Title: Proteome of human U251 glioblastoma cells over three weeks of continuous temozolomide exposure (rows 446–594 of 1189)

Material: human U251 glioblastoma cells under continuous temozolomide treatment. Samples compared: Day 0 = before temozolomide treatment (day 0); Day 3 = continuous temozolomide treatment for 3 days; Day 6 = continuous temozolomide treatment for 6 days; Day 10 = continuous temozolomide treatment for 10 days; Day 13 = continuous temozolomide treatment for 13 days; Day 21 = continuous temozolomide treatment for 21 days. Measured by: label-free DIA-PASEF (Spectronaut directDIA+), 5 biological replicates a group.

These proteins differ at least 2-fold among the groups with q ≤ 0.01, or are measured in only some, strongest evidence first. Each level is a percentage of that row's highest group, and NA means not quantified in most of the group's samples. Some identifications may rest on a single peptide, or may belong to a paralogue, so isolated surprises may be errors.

gene	protein	Day 0	Day 3	Day 6	Day 10	Day 13	Day 21
POLD2	DNA polymerase delta subunit 2	63	100	72	52	45	63
NDUFS1	NADH-ubiquinone oxidoreductase 75 kDa subunit, mitochondrial	95	100	100	82	82	49
DERL1	Derlin-1	78	41	41	41	70	100
GMPR	GMP reductase 1	98	74	58	77	100	50
SFXN3	Sideroflexin-3	67	78	82	77	100	49
RAD54B	DNA repair and recombination protein RAD54B	64	55	59	41	52	100
OPA3	Optic atrophy 3 protein	75	73	21	57	96	100
H1-4	Histone H1.4	100	72	48	67	76	86
UBE2S	Ubiquitin-conjugating enzyme E2 S	46	57	59	69	50	100
TSPAN14	Tetraspanin-14	100	66	30	65	85	89
COPZ1	Coatomer subunit zeta-1	100	53	19	25	64	58
E2F8	Transcription factor E2F8	31	100	91	49	38	42
ACTR8	Actin-related protein 8	76	57	40	32	58	100
SLC11A2	Natural resistance-associated macrophage protein 2	100	27	NA	33	48	88
CTNNBIP1	Beta-catenin-interacting protein 1	41	38	97	88	64	100
DGLUCY	D-glutamate cyclase, mitochondrial	46	61	100	95	82	38
SLC27A1	Long-chain fatty acid transport protein 1	100	85	55	66	93	48
PPOX	Protoporphyrinogen oxidase	83	97	92	100	91	48
MTSS2	Protein MTSS 2	100	64	38	60	80	74
MACROD1	ADP-ribose glycohydrolase MACROD1	83	96	86	74	100	41
CHCHD2P9/CHCHD2	Putative coiled-coil-helix-coiled-coil-helix domain-containing protein CHCHD2P9, mitochondrial	48	44	41	56	73	100
CDKN2AIPNL	CDKN2AIP N-terminal-like protein	88	61	37	67	92	100
GALNT7	N-acetylgalactosaminyltransferase 7	97	60	49	85	100	96
SOD2	Superoxide dismutase [Mn], mitochondrial	48	60	100	91	72	51
RPL38	Large ribosomal subunit protein eL38	100	80	42	43	57	93
HLA-C	HLA class I histocompatibility antigen, C alpha chain	42	74	90	100	86	58
ENDOD1	Endonuclease domain-containing 1 protein	64	80	100	66	69	40
SPP1	Osteopontin	100	44	90	87	51	45
TCF3	Transcription factor E2-alpha	65	48	33	34	45	100
DPAGT1	UDP-N-acetylglucosamine--dolichyl-phosphate N-acetylglucosaminephosphotransferase	92	82	26	84	97	100
CUTC	Copper homeostasis protein cutC homolog	93	69	25	79	77	100
CYP27A1	Sterol 26-hydroxylase, mitochondrial	100	81	98	54	70	27
KDM3A	Lysine-specific demethylase 3A	94	49	55	66	66	100
NPC2	NPC intracellular cholesterol transporter 2	48	58	94	100	81	63
ZBTB4	Zinc finger and BTB domain-containing protein 4	42	80	100	77	61	30
MOB2	MOB kinase activator 2	69	73	14	22	66	100
DDX28	Probable ATP-dependent RNA helicase DDX28	56	62	100	69	55	46
PTTG1	Securin	29	60	100	58	42	42
TRIM41	E3 ubiquitin-protein ligase TRIM41	34	69	100	72	69	60
RBMXL1	RNA binding motif protein, X-linked-like-1	100	79	44	51	79	70
MAP2	Microtubule-associated protein 2	100	97	85	50	61	25
DCBLD2	Discoidin, CUB and LCCL domain-containing protein 2	64	40	53	66	68	100
RBFA	Putative ribosome-binding factor A, mitochondrial	42	74	100	71	66	48
BPHL	Serine hydrolase BPHL	61	99	96	100	84	41
LENG9	Leukocyte receptor cluster member 9	79	72	55	60	100	40
GNPAT	Dihydroxyacetone phosphate acyltransferase	97	86	34	65	74	100
TRPM4	Transient receptor potential cation channel subfamily M member 4	64	100	89	80	81	42
PCYOX1	Prenylcysteine oxidase 1	66	77	100	93	80	50
RHOB	Rho-related GTP-binding protein RhoB	72	59	33	59	52	100
ARG2	Arginase-2, mitochondrial	100	69	43	58	76	76
UMAD1	UBAP1-MVB12-associated (UMA)-domain containing protein 1	65	25	43	NA	66	100
GBP1	Guanylate-binding protein 1	48	69	69	82	84	100
TBCEL	Tubulin-specific chaperone cofactor E-like protein	46	63	100	67	58	43
OBSL1	Obscurin-like protein 1	100	89	49	52	64	72
TANGO2	Transport and Golgi organization protein 2 homolog	65	82	100	80	90	26
NUDT3	Diphosphoinositol polyphosphate phosphohydrolase 1	100	76	41	69	85	88
NDUFB8	NADH dehydrogenase [ubiquinone] 1 beta subcomplex subunit 8, mitochondrial	54	68	100	73	60	30
BRI3BP	BRI3-binding protein	36	75	100	83	43	37
PCTP	Phosphatidylcholine transfer protein	100	86	54	46	47	47
IRF9	Interferon regulatory factor 9	36	68	40	66	100	NA
BTD	Biotinidase	39	29	93	100	68	34
F11R	Junctional adhesion molecule A	60	100	94	68	82	41
ZFAND5	AN1-type zinc finger protein 5	100	41	44	59	60	54
MAGEA2/MAGEA6	Melanoma-associated antigen 2	53	40	NA	34	62	100
RNF114	E3 ubiquitin-protein ligase RNF114	76	100	25	76	80	88
MKLN1	Muskelin	65	50	53	61	61	100
SLBP	Histone RNA hairpin-binding protein	66	100	37	32	50	98
ANTKMT	Adenine nucleotide translocase lysine N-methyltransferase	67	32	60	65	55	100
NLGN4X/NLGN4Y	Neuroligin-4, X-linked	43	34	100	35	28	20
CRYZL1	Quinone oxidoreductase-like protein 1	100	54	33	31	80	96
CHCHD5	Coiled-coil-helix-coiled-coil-helix domain-containing protein 5	84	100	20	57	88	70
KLF10	Krueppel-like factor 10	37	71	100	68	48	28
NRG1	Pro-neuregulin-1, membrane-bound isoform	45	41	45	42	40	100
CACHD1	VWFA and cache domain-containing protein 1	100	85	24	83	90	99
SLC33A1	Acetyl-coenzyme A transporter 1	60	73	100	75	70	48
GFPT2	Glutamine--fructose-6-phosphate aminotransferase [isomerizing] 2	55	51	51	58	50	100
FCSK	L-fucose kinase	82	100	82	80	77	39
TRIM6	Tripartite motif-containing protein 6	84	73	17	30	79	100
TIMM8B	Mitochondrial import inner membrane translocase subunit Tim8 B	82	36	29	29	47	100
KIF1A	Kinesin-like protein KIF1A	47	72	100	36	34	35
CNN3	Calponin-3	59	50	42	29	48	100
MGAT5B	Alpha-1,6-mannosylglycoprotein 6-beta-N-acetylglucosaminyltransferase B	33	NA	NA	100	47	44
TROAP	Tastin	27	100	77	59	59	74
UBR2	E3 ubiquitin-protein ligase UBR2	100	63	48	74	90	94
GNAI3	Guanine nucleotide-binding protein G(i) subunit alpha-3	100	74	41	65	88	94
ENKD1	Enkurin domain-containing protein 1	66	100	63	43	48	40
OIP5	Protein Mis18-beta	64	40	41	57	48	100
TMA16	Translation machinery-associated protein 16	78	58	29	54	71	100
HPRT1	Hypoxanthine-guanine phosphoribosyltransferase	77	65	36	50	80	100
CCDC59	Thyroid transcription factor 1-associated protein 26	89	64	56	48	62	100
HMOX1	Heme oxygenase 1	53	46	79	74	56	100
SLC47A1	Multidrug and toxin extrusion protein 1	100	59	50	30	27	35
MFF	Mitochondrial fission factor	49	70	100	81	49	47
NFKBIE	NF-kappa-B inhibitor epsilon	70	72	28	51	80	100
CENPN	Centromere protein N	85	53	40	29	46	100
SIRT6	NAD-dependent protein deacylase sirtuin-6	95	64	26	31	77	100
SMS	Spermine synthase	82	62	42	60	100	70
CDR2L	Cerebellar degeneration-related protein 2-like	42	97	100	80	51	49
TMUB2	Transmembrane and ubiquitin-like domain-containing protein 2	53	77	100	95	65	48
SPIN2A/SPIN2B	Spindlin-2A	51	76	100	60	46	39
NRP1	Neuropilin-1	38	40	100	83	44	54
LMCD1	LIM and cysteine-rich domains protein 1	90	100	60	65	90	47
NUCKS1	Nuclear ubiquitous casein and cyclin-dependent kinase substrate 1	79	76	62	75	100	33
SLX9	Ribosome biogenesis protein SLX9 homolog	91	65	48	61	63	100
SLC30A7	Zinc transporter 7	91	58	22	36	80	100
AP3S2	AP-3 complex subunit sigma-2	56	76	100	75	46	34
GTPBP2	GTP-binding protein 2	61	100	60	55	61	50
EGR1	Early growth response protein 1	NA	100	97	29	29	NA
ITGB8	Integrin beta-8	100	61	39	47	83	63
RNF14	E3 ubiquitin-protein ligase RNF14	95	57	40	100	98	91
SARM1	NAD(+) hydrolase SARM1	96	97	39	61	95	100
SEPTIN5	Septin-5	65	95	79	80	100	39
SNTB1	Beta-1-syntrophin	94	100	53	40	57	36
MED20	Mediator of RNA polymerase II transcription subunit 20	83	68	35	35	67	100
TMEM205	Transmembrane protein 205	54	73	99	100	80	49
SEMA3C	Semaphorin-3C	100	64	43	59	77	91
ADCY4	Adenylate cyclase type 4	91	73	21	76	81	100
ITPKB	Inositol-trisphosphate 3-kinase B	42	59	100	74	48	50
BTBD2	BTB/POZ domain-containing protein 2	100	51	38	59	63	59
STIL	SCL-interrupting locus protein	42	88	100	65	42	65
PLEKHO2	Pleckstrin homology domain-containing family O member 2	50	84	100	76	69	58
MIS18A	Protein Mis18-alpha	75	45	33	46	65	100
CLYBL	Citramalyl-CoA lyase, mitochondrial	69	86	100	93	99	50
GCAT	2-amino-3-ketobutyrate coenzyme A ligase, mitochondrial	69	77	45	82	100	58
SLC35B2	Adenosine 3'-phospho 5'-phosphosulfate transporter 1	100	80	28	60	94	84
RYBP	RING1 and YY1-binding protein	67	47	48	38	52	100
NUP37	Nucleoporin Nup37	95	71	29	66	84	100
GNAI1	Guanine nucleotide-binding protein G(i) subunit alpha-1	87	100	88	73	75	45
DNA2	DNA replication ATP-dependent helicase/nuclease DNA2	76	57	46	64	50	100
REXO2	Oligoribonuclease, mitochondrial	86	89	28	60	76	100
PC	Pyruvate carboxylase, mitochondrial	70	75	70	84	100	48
ELP3	Elongator complex protein 3	98	60	42	55	88	100
ZNF639	Zinc finger protein 639	70	44	37	31	36	100
SMYD5	Protein-lysine N-trimethyltransferase SMYD5	93	88	28	90	89	100
NADSYN1	Glutamine-dependent NAD(+) synthetase	64	74	100	87	79	48
ABHD14B	Putative protein-lysine deacylase ABHD14B	58	91	88	79	100	40
PRKCH/PRKCE	Protein kinase C eta type	75	60	18	86	100	71
ATP5MK	ATP synthase F(0) complex subunit k, mitochondrial	62	57	100	84	63	46
ACTA1	Actin, alpha skeletal muscle	20	38	87	100	34	21
MANBA	Beta-mannosidase	52	61	92	86	100	33
TPCN1	Two pore channel protein 1	47	74	100	82	66	51
TLE3	Transducin-like enhancer protein 3	100	71	44	85	94	80
FIBCD1	Fibrinogen C domain-containing protein 1	61	58	100	74	61	28
ENTPD6	Ectonucleoside triphosphate diphosphohydrolase 6	71	35	50	50	51	100
TYW3	tRNA wybutosine-synthesizing protein 3 homolog	89	56	NA	20	66	100
PCBP4	Poly(rC)-binding protein 4	100	100	27	60	96	66
PLS3	Plastin-3	87	63	47	71	85	100
SEPHS2	Selenide, water dikinase 2	42	58	100	71	60	46
SAPCD2	Suppressor APC domain-containing protein 2	100	49	48	52	64	93